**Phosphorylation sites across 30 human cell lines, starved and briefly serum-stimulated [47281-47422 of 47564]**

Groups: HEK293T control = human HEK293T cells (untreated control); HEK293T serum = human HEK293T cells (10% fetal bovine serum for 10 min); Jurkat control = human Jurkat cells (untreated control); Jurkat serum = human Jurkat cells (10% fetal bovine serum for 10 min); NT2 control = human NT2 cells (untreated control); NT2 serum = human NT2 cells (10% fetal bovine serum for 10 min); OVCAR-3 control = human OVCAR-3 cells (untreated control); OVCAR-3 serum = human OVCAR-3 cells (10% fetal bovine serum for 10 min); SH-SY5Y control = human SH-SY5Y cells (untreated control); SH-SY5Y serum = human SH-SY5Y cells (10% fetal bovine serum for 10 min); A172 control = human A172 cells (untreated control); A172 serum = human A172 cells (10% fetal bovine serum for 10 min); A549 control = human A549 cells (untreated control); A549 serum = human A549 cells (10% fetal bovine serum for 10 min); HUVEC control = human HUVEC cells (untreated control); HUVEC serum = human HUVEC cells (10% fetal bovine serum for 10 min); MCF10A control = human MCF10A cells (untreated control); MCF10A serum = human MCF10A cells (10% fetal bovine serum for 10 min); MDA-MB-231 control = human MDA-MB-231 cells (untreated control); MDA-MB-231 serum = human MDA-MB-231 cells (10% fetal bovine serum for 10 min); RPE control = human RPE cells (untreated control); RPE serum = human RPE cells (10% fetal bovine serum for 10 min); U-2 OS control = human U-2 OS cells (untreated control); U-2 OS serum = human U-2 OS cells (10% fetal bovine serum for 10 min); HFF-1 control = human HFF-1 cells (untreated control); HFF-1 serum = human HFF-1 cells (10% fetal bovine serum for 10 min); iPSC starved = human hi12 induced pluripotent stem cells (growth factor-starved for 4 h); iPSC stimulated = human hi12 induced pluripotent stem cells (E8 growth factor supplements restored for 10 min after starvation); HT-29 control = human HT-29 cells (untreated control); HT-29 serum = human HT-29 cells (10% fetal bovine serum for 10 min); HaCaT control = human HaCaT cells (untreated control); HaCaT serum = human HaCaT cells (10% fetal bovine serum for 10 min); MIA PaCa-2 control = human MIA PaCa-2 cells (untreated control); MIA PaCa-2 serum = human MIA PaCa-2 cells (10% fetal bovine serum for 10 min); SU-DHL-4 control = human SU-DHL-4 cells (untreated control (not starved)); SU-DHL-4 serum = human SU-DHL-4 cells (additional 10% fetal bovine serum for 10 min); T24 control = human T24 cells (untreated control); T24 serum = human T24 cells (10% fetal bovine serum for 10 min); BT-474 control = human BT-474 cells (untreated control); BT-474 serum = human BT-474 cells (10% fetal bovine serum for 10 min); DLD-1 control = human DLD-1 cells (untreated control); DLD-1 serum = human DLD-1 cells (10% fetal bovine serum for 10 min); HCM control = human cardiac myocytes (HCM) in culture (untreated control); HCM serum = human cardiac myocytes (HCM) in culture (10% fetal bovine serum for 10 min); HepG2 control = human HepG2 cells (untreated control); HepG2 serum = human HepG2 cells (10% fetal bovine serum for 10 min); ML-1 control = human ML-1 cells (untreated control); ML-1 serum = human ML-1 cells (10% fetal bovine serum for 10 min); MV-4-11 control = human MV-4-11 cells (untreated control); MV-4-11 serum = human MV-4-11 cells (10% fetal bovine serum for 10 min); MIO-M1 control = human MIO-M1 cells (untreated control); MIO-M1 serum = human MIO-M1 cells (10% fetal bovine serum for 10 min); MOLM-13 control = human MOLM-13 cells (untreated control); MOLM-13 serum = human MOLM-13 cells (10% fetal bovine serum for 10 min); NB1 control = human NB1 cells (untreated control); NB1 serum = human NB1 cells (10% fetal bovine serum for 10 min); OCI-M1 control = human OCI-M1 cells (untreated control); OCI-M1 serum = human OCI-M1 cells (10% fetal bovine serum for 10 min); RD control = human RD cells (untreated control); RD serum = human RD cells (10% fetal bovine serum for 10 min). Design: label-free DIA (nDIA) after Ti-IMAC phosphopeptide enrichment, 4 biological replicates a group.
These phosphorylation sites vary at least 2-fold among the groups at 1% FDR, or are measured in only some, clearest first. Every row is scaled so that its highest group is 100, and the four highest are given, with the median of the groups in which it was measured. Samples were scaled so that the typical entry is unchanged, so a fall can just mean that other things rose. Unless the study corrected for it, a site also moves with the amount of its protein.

Symbol	Site	Protein id	Protein name	Levels
PGR	S202	P06401	Progesterone receptor	BT-474 serum (100), BT-474 control (34)
ZFHX3	T413	Q15911	Zinc finger homeobox protein 3	HFF-1 control (100), HFF-1 serum (32)
L1TD1	S573	Q5T7N2	LINE-1 type transposase domain-containing protein 1	iPSC starved (100), NT2 control (70), iPSC stimulated (51), NT2 serum (49)
ADD2	T55	P35612	Beta-adducin	A172 serum (100), MIO-M1 serum (44), MIO-M1 control (33), A172 control (32)
KIF27	S465	Q86VH2	Kinesin-like protein KIF27	SH-SY5Y control (100), SH-SY5Y serum (32)
CRYBG2	T577	Q8N1P7	Beta/gamma crystallin domain-containing protein 2	DLD-1 serum (100), DLD-1 control (46)
OOSP1	S114	A8MZH6	Putative oocyte-secreted protein 1 homolog	NB1 control (100), NB1 serum (31)
DDX3X	S92	O00571	ATP-dependent RNA helicase DDX3X	OVCAR-3 control (100), OVCAR-3 serum (37)
IGF2BP3	Y321	O00425	Insulin-like growth factor 2 mRNA-binding protein 3	SU-DHL-4 serum (100), SU-DHL-4 control (32)
NAT1	S274	P18440	Arylamine N-acetyltransferase 1	SU-DHL-4 control (100), MOLM-13 control (56), MOLM-13 serum (55), SU-DHL-4 serum (32)
CAD	S1112	P27708	Multifunctional protein CAD	HepG2 control (100), HepG2 serum (72), RD control (50), RD serum (38)
THOC2	T1497	Q8NI27	THO complex subunit 2	Jurkat serum (100), Jurkat control (89), SU-DHL-4 serum (55), SU-DHL-4 control (34)
EIF2S3	T346	P41091	Eukaryotic translation initiation factor 2 subunit 3	HCM control (100), HCM serum (71), MOLM-13 control (60), MOLM-13 serum (31)
C4orf54	S1187	D6RIA3	Uncharacterized protein C4orf54	RD serum (100), RD control (91), OVCAR-3 control (66), OVCAR-3 serum (39)
NUP205	T590	Q92621	Nuclear pore complex protein Nup205	BT-474 control (100), BT-474 serum (41)
SMARCC1	Y31	Q92922	SWI/SNF complex subunit SMARCC1	SH-SY5Y serum (100), SH-SY5Y control (34)
RALBP1	S34	Q15311	RalA-binding protein 1	Jurkat control (100), Jurkat serum (48), OVCAR-3 control (40), OVCAR-3 serum (31)
PHIP	S671	Q8WWQ0	PH-interacting protein	SU-DHL-4 serum (100), SU-DHL-4 control (33)
MACF1	S2051	Q9UPN3	Microtubule-actin cross-linking factor 1, isoforms 1/2/3/4/5	HCM control (100), HCM serum (33)
LIMD1	S348	Q9UGP4	LIM domain-containing protein 1	HCM serum (100), HCM control (46)
CACNA1H	T1588	O95180	Voltage-dependent T-type calcium channel subunit alpha-1H	ML-1 serum (100), ML-1 control (40)
TNS4	S288	Q8IZW8	Tensin-4	MCF10A control (100), MCF10A serum (42)
ALPK2	S752	Q86TB3	Alpha-protein kinase 2	A172 serum (100), A172 control (34)
OSBP2	S781	Q969R2	Oxysterol-binding protein 2	MCF10A serum (100), MCF10A control (86), OCI-M1 control (42), OCI-M1 serum (34)
MUC16	S2184	Q8WXI7	Mucin-16	OVCAR-3 serum (100), OVCAR-3 control (98), HaCaT serum (41), HaCaT control (39)
PTPRZ1	S2055	P23471	Receptor-type tyrosine-protein phosphatase zeta	iPSC starved (100), NT2 control (98), iPSC stimulated (93), NT2 serum (92), median of 6 (92)
EPB41L4A	S428	Q9HCS5	Band 4.1-like protein 4A	OVCAR-3 serum (100), OVCAR-3 control (34)
FEV	S37	Q99581	Protein FEV	NB1 serum (100), OCI-M1 serum (95), SH-SY5Y serum (72), NB1 control (59), median of 6 (59)
DPYSL3	S564	Q14195	Dihydropyrimidinase-related protein 3	A172 serum (100), A172 control (68), HFF-1 serum (47), HFF-1 control (42)
NOTCH2	Y2065	Q04721	Neurogenic locus notch homolog protein 2	U-2 OS control (100), U-2 OS serum (60), OCI-M1 control (57), OCI-M1 serum (40)
EXPH5	S1505	Q8NEV8	Exophilin-5	DLD-1 control (100), DLD-1 serum (48), OVCAR-3 control (38), OVCAR-3 serum (35)
RBM22	S4	Q9NW64	Pre-mRNA-splicing factor RBM22	HEK293T control (100), Jurkat control (74), HEK293T serum (59), Jurkat serum (37)
PROB1	S581	E7EW31	Proline-rich basic protein 1	RD serum (100), RD control (33)
TMEM131L	S1324	A2VDJ0	Transmembrane protein 131-like	SU-DHL-4 serum (100), SU-DHL-4 control (72), Jurkat serum (70), Jurkat control (32)
CEBPG	S62	P53567	CCAAT/enhancer-binding protein gamma	MOLM-13 control (100), MOLM-13 serum (32)
IGSF11	S381	Q5DX21	Immunoglobulin superfamily member 11	A549 control (100), A549 serum (42)
PGBD1	S358	Q96JS3	PiggyBac transposable element-derived protein 1	SH-SY5Y control (100), SH-SY5Y serum (32)
ZFHX3	T416	Q15911	Zinc finger homeobox protein 3	HFF-1 control (100), HFF-1 serum (36)
YLPM1	S1330	P49750	YLP motif-containing protein 1	RPE control (100), RPE serum (62), A549 control (59), SH-SY5Y control (48), median of 10 (39)
MSH2	S168	P43246	DNA mismatch repair protein Msh2	SU-DHL-4 control (100), SU-DHL-4 serum (68), MOLM-13 serum (36), MOLM-13 control (32)
RASIP1	T510	Q5U651	Ras-interacting protein 1	HUVEC control (100), HUVEC serum (33)
ACOT1	S232	Q86TX2	Acyl-coenzyme A thioesterase 1	HepG2 serum (100), HepG2 control (93), BT-474 control (43), BT-474 serum (40)
SANBR	Y312	Q6NSI8	SANT and BTB domain regulator of class switch recombination	HEK293T control (100), HEK293T serum (94), A549 control (51), A549 serum (37)
CEP192	S2090	Q8TEP8	Centrosomal protein of 192 kDa	MV-4-11 control (100), Jurkat control (97), SH-SY5Y serum (75), Jurkat serum (45), median of 6 (45)
CEP170	S861	Q5SW79	Centrosomal protein of 170 kDa	HCM control (100), HCM serum (41)
KLHL42	Y347	Q9P2K6	Kelch-like protein 42	T24 serum (100), T24 control (34)
SMARCC1	T17	Q92922	SWI/SNF complex subunit SMARCC1	SH-SY5Y serum (100), SH-SY5Y control (35)
RAB2B	Y3	Q8WUD1	Ras-related protein Rab-2B	NB1 control (100), NB1 serum (82), SH-SY5Y control (76), SH-SY5Y serum (40)
APP	T743	P05067	Amyloid-beta precursor protein	iPSC stimulated (100), HUVEC serum (97), HUVEC control (84), iPSC starved (58), median of 8 (55)
NUTM2F	S584	A1L443	NUT family member 2F	iPSC starved (100), iPSC stimulated (77), NT2 control (41), NT2 serum (34)
MRPS22	Y349	P82650	Small ribosomal subunit protein mS22	HepG2 control (100), OCI-M1 control (97), OCI-M1 serum (81), MV-4-11 serum (71), median of 6 (71)
SANBR	Y325	Q6NSI8	SANT and BTB domain regulator of class switch recombination	HEK293T control (100), HEK293T serum (94), A549 control (51), A549 serum (38)
DDX12P	S63	Q92771	Putative ATP-dependent DNA helicase DDX12	DLD-1 control (100), Jurkat control (96), Jurkat serum (86), NT2 control (84), median of 12 (62)
L1TD1	S604	Q5T7N2	LINE-1 type transposase domain-containing protein 1	iPSC starved (100), iPSC stimulated (81), NT2 serum (42), NT2 control (41)
ANO3	S36	Q9BYT9	Anoctamin-3	HFF-1 control (100), HFF-1 serum (42)
DNMT3B	Y165	Q9UBC3	DNA (cytosine-5)-methyltransferase 3B	iPSC stimulated (100), iPSC starved (40)
RTN2	S114	O75298	Reticulon-2	SH-SY5Y control (100), SH-SY5Y serum (33)
WASF2	S292	Q9Y6W5	Actin-binding protein WASF2	HUVEC serum (100), HUVEC control (38)
ARHGAP24	S413	Q8N264	Rho GTPase-activating protein 24	HUVEC serum (100), HUVEC control (90), OVCAR-3 control (45), OVCAR-3 serum (33)
PIK3R1	Y679	P27986	Phosphatidylinositol 3-kinase regulatory subunit alpha	MV-4-11 serum (100), MV-4-11 control (72), MOLM-13 control (35), MOLM-13 serum (34)
COL4A1	T712	P02462	Collagen alpha-1(IV) chain	NB1 control (100), NB1 serum (46)
TOMM6	T17	Q96B49	Mitochondrial import receptor subunit TOM6 homolog	RD control (100), RD serum (91), NT2 serum (87), NT2 control (41)
ITPR1	T83	Q14643	Inositol 1,4,5-trisphosphate-gated calcium channel ITPR1	HCM serum (100), HCM control (41)
ANKRD34B	S228	A5PLL1	Ankyrin repeat domain-containing protein 34B	OVCAR-3 serum (100), OVCAR-3 control (35)
ARAP1	Y975	Q96P48	Arf-GAP with Rho-GAP domain, ANK repeat and PH domain-containing protein 1	MV-4-11 serum (100), MOLM-13 control (98), MOLM-13 serum (87), MV-4-11 control (72), median of 6 (72)
NUP205	S586	Q92621	Nuclear pore complex protein Nup205	BT-474 control (100), BT-474 serum (43)
RPRD2	T484	Q5VT52	Regulation of nuclear pre-mRNA domain-containing protein 2	Jurkat serum (100), MCF10A serum (91), Jurkat control (90), MCF10A control (43)
RAPGEF6	S1280	Q8TEU7	Rap guanine nucleotide exchange factor 6	MV-4-11 serum (100), MV-4-11 control (70), SU-DHL-4 control (68), SU-DHL-4 serum (39)
GPRIN3	T659	Q6ZVF9	G protein-regulated inducer of neurite outgrowth 3	A549 serum (100), A549 control (34)
PNO1	S3	Q9NRX1	RNA-binding protein PNO1	HEK293T control (100), SU-DHL-4 control (75), SU-DHL-4 serum (69), HEK293T serum (35)
LEF1	S200	Q9UJU2	Lymphoid enhancer-binding factor 1	Jurkat serum (100), Jurkat control (70), SU-DHL-4 control (48), SU-DHL-4 serum (42)
RPL12	T128	P30050	Large ribosomal subunit protein uL11	MIO-M1 serum (100), MIO-M1 control (41)
SLC12A2	T116	P55011	Solute carrier family 12 member 2	HT-29 control (100), HT-29 serum (91), DLD-1 control (47), DLD-1 serum (42)
ITCH	T730	Q96J02	E3 ubiquitin-protein ligase Itchy homolog	HaCaT control (100), HaCaT serum (67), T24 control (36), T24 serum (34)
POLA1	S11	P09884	DNA polymerase alpha catalytic subunit	iPSC starved (100), iPSC stimulated (72), NT2 serum (45), NT2 control (39)
IFNGR1	S399	P15260	Interferon gamma receptor 1	DLD-1 serum (100), MCF10A serum (72), DLD-1 control (54), MCF10A control (39)
CORO2A	S443	Q92828	Coronin-2A	HT-29 control (100), HT-29 serum (36)
PDCD6IP	S103	Q8WUM4	Programmed cell death 6-interacting protein	HepG2 serum (100), HepG2 control (35)
PLEKHM3	S355	Q6ZWE6	Pleckstrin homology domain-containing family M member 3	HepG2 control (100), HepG2 serum (38)
HDLBP	T671	Q00341	Vigilin	HCM control (100), HCM serum (91), HepG2 control (86), HepG2 serum (82), median of 6 (82)
MAGEA4	S99	P43358	Melanoma-associated antigen 4	U-2 OS serum (100), U-2 OS control (37)
IRS4	S733 and/or S735	O14654	Insulin receptor substrate 4	HEK293T control (100), HEK293T serum (37)
BRCA1	T710	P38398	Breast cancer type 1 susceptibility protein	SU-DHL-4 serum (100), SU-DHL-4 control (36)
VASN	S452	Q6EMK4	Vasorin	A172 control (100), OVCAR-3 control (87), A172 serum (69), OVCAR-3 serum (39)
NAV1	S1105	Q8NEY1	Neuron navigator 1	HCM control (100), HCM serum (38)
BTK	T191	Q06187	Tyrosine-protein kinase BTK	SU-DHL-4 control (100), SU-DHL-4 serum (89), MOLM-13 serum (75), OCI-M1 control (64), median of 8 (56)
PCDHB3	S788	Q9Y5E6	Protocadherin beta-3	ML-1 control (100), ML-1 serum (77), SH-SY5Y serum (40), SH-SY5Y control (34)
UNC5B	S869	Q8IZJ1	Netrin receptor UNC5B	NB1 serum (100), NB1 control (93), HaCaT control (70), HaCaT serum (39)
TBL2	T199	Q9Y4P3	Transducin beta-like protein 2	MOLM-13 control (100), MOLM-13 serum (95), SU-DHL-4 control (89), OCI-M1 control (47), median of 6 (47)
VPS37B	S99	Q9H9H4	Vacuolar protein sorting-associated protein 37B	Jurkat control (100), Jurkat serum (36)
STON2	T300	Q8WXE9	Stonin-2	OVCAR-3 serum (100), OVCAR-3 control (34)
PSD	S263	A5PKW4	PH and SEC7 domain-containing protein 1	NB1 control (100), NB1 serum (38)
SHROOM2	S231	Q13796	Protein Shroom2	HUVEC control (100), HUVEC serum (74), iPSC starved (59), iPSC stimulated (42)
TACC2	S1608	O95359	Transforming acidic coiled-coil-containing protein 2	OVCAR-3 serum (100), OVCAR-3 control (53), HaCaT control (46), HaCaT serum (37)
ARID1B	S1647	Q8NFD5	AT-rich interactive domain-containing protein 1B	BT-474 serum (100), BT-474 control (84), ML-1 serum (53), ML-1 control (41)
DLGAP2	T208	Q9P1A6	Disks large-associated protein 2	NB1 control (100), NB1 serum (42)
CTNNA1	Y419	P35221	Catenin alpha-1	OVCAR-3 control (100), OVCAR-3 serum (86), HaCaT control (51), HaCaT serum (47)
JCAD	S176	Q9P266	Junctional cadherin 5-associated protein	HFF-1 serum (100), HFF-1 control (84), HUVEC serum (56), HUVEC control (34)
PTPRF	Y1186	P10586	Receptor-type tyrosine-protein phosphatase F	iPSC starved (100), iPSC stimulated (37)
INPP5D	Y1161	Q92835	Phosphatidylinositol 3,4,5-trisphosphate 5-phosphatase 1	MOLM-13 control (100), MV-4-11 control (61), MOLM-13 serum (54), MV-4-11 serum (35)
INPP5D	S1091	Q92835	Phosphatidylinositol 3,4,5-trisphosphate 5-phosphatase 1	HT-29 control (100), HT-29 serum (34)
JCAD	S1324	Q9P266	Junctional cadherin 5-associated protein	HFF-1 control (100), HFF-1 serum (35)
PPP1R3C	S33	Q9UQK1	Protein phosphatase 1 regulatory subunit 3C	MIO-M1 control (100), RD control (99), RD serum (84), MIO-M1 serum (70), median of 6 (70)
MALT1	S42	Q9UDY8	Mucosa-associated lymphoid tissue lymphoma translocation protein 1	MOLM-13 serum (100), MOLM-13 control (81), HepG2 control (47), HepG2 serum (46)
SLC12A4	T5	Q9UP95	Solute carrier family 12 member 4	HFF-1 serum (100), HFF-1 control (35)
DLL3	S536	Q9NYJ7	Delta-like protein 3	NB1 serum (100), SH-SY5Y serum (77), NB1 control (50), SH-SY5Y control (35)
NFKB1	Y582	P19838	Nuclear factor NF-kappa-B p105 subunit	U-2 OS control (100), U-2 OS serum (37)
FRY	S2487	Q5TBA9	Protein furry homolog	MIA PaCa-2 control (100), MIA PaCa-2 serum (81), SH-SY5Y control (37), SH-SY5Y serum (35)
ESS2	S17	Q96DF8	Splicing factor ESS-2 homolog	MIO-M1 control (100), MIO-M1 serum (39)
GABRB3	S358	P28472	Gamma-aminobutyric acid receptor subunit beta-3	A549 control (100), A549 serum (43)
ROBO2	T1154	Q9HCK4	Roundabout homolog 2	HFF-1 serum (100), HFF-1 control (36)
MIDN	S190	Q504T8	Midnolin	NT2 control (100), NT2 serum (35)
BCAS1	S451	O75363	Breast carcinoma-amplified sequence 1	HT-29 control (100), BT-474 control (91), HT-29 serum (85), BT-474 serum (38)
CRYBG2	S576	Q8N1P7	Beta/gamma crystallin domain-containing protein 2	DLD-1 serum (100), DLD-1 control (47)
PPARG	S370	P37231	Peroxisome proliferator-activated receptor gamma	NB1 serum (100), NB1 control (39)
LZTS1	S38	Q9Y250	Leucine zipper putative tumor suppressor 1	NB1 serum (100), NB1 control (37)
MEPCE	S24	Q7L2J0	7SK snRNA methylphosphate capping enzyme	SU-DHL-4 serum (100), SU-DHL-4 control (81), Jurkat control (72), U-2 OS serum (61), median of 6 (61)
PROX1	S142	Q92786	Prospero homeobox protein 1	HepG2 serum (100), HepG2 control (73), SH-SY5Y serum (57), SH-SY5Y control (37)
GAK	T186	O14976	Cyclin-G-associated kinase	SU-DHL-4 control (100), SU-DHL-4 serum (56), MOLM-13 serum (51), MOLM-13 control (46)
DGKI	S807	O75912	Diacylglycerol kinase iota	NT2 control (100), SH-SY5Y serum (80), NT2 serum (79), MDA-MB-231 control (75), median of 10 (63)
MTCL3	S747	Q5TF21	Microtubule cross-linking factor 3	NB1 control (100), SH-SY5Y control (84), NB1 serum (56), SH-SY5Y serum (47)
RC3H1	S460	Q5TC82	Roquin-1	U-2 OS serum (100), U-2 OS control (96), MIA PaCa-2 serum (69), MIA PaCa-2 control (41)
DNAJC6	S11	O75061	Auxilin	OCI-M1 control (100), OCI-M1 serum (80), SH-SY5Y serum (57), NB1 control (46), median of 6 (46)
EZHIP	S262	Q86X51	EZH inhibitory protein	U-2 OS control (100), U-2 OS serum (36)
CAMK2B	S522	Q13554	Calcium/calmodulin-dependent protein kinase type II subunit beta	BT-474 serum (100), BT-474 control (39)
ZNF703	S225	Q9H7S9	Zinc finger protein 703	DLD-1 control (100), RD control (92), DLD-1 serum (43), RD serum (40)
TNS4	T347	Q8IZW8	Tensin-4	MCF10A serum (100), MCF10A control (37)
HIVEP3	T2310	Q5T1R4	Transcription factor HIVEP3	SU-DHL-4 control (100), SU-DHL-4 serum (64), MV-4-11 serum (53), MV-4-11 control (38)
DVL2	S158	O14641	Segment polarity protein dishevelled homolog DVL-2	HEK293T serum (100), HEK293T control (35)
CLIP2	S782	Q9UDT6	CAP-Gly domain-containing linker protein 2	HFF-1 control (100), HFF-1 serum (41)
ARHGAP29	T22	Q52LW3	Rho GTPase-activating protein 29	HaCaT control (100), HaCaT serum (35)
LAT2	S55	Q9GZY6	Linker for activation of T-cells family member 2	MOLM-13 control (100), MOLM-13 serum (88), MV-4-11 control (49), MV-4-11 serum (47)
SLC6A14	S21	Q9UN76	Sodium- and chloride-dependent neutral and basic amino acid transporter B(0+)	HepG2 control (100), HepG2 serum (94), BT-474 serum (93), BT-474 control (76), median of 6 (76)
RAPH1	T1005	Q70E73	Ras-associated and pleckstrin homology domains-containing protein 1	MDA-MB-231 control (100), RD serum (82), RD control (59), MDA-MB-231 serum (43)
VGF	S95	O15240	Neurosecretory protein VGF	NB1 control (100), NB1 serum (89), SH-SY5Y serum (88), SH-SY5Y control (47)
SERPINB5	S75	P36952	Serpin B5	HaCaT control (100), HaCaT serum (92), MCF10A serum (49), MCF10A control (37)
NSD1	S975	Q96L73	Histone-lysine N-methyltransferase, H3 lysine-36 specific	iPSC starved (100), HEK293T control (90), HEK293T serum (88), iPSC stimulated (81), median of 6 (81)
GLI2	S1550	P10070	Zinc finger protein GLI2	U-2 OS serum (100), U-2 OS control (37)
LRRN3	S173 and/or S181	Q9H3W5	Leucine-rich repeat neuronal protein 3	ML-1 serum (100), ML-1 control (96), MIO-M1 serum (51), MIO-M1 control (49)
PTPRO	S865	Q16827	Receptor-type tyrosine-protein phosphatase O	MV-4-11 serum (100), MV-4-11 control (84), MOLM-13 control (58), MOLM-13 serum (56), median of 8 (54)
CALR	S78	P27797	Calreticulin	MOLM-13 serum (100), MOLM-13 control (97), OCI-M1 serum (40), OCI-M1 control (39)
DFFA	Y27	O00273	DNA fragmentation factor subunit alpha	HCM serum (100), HCM control (36)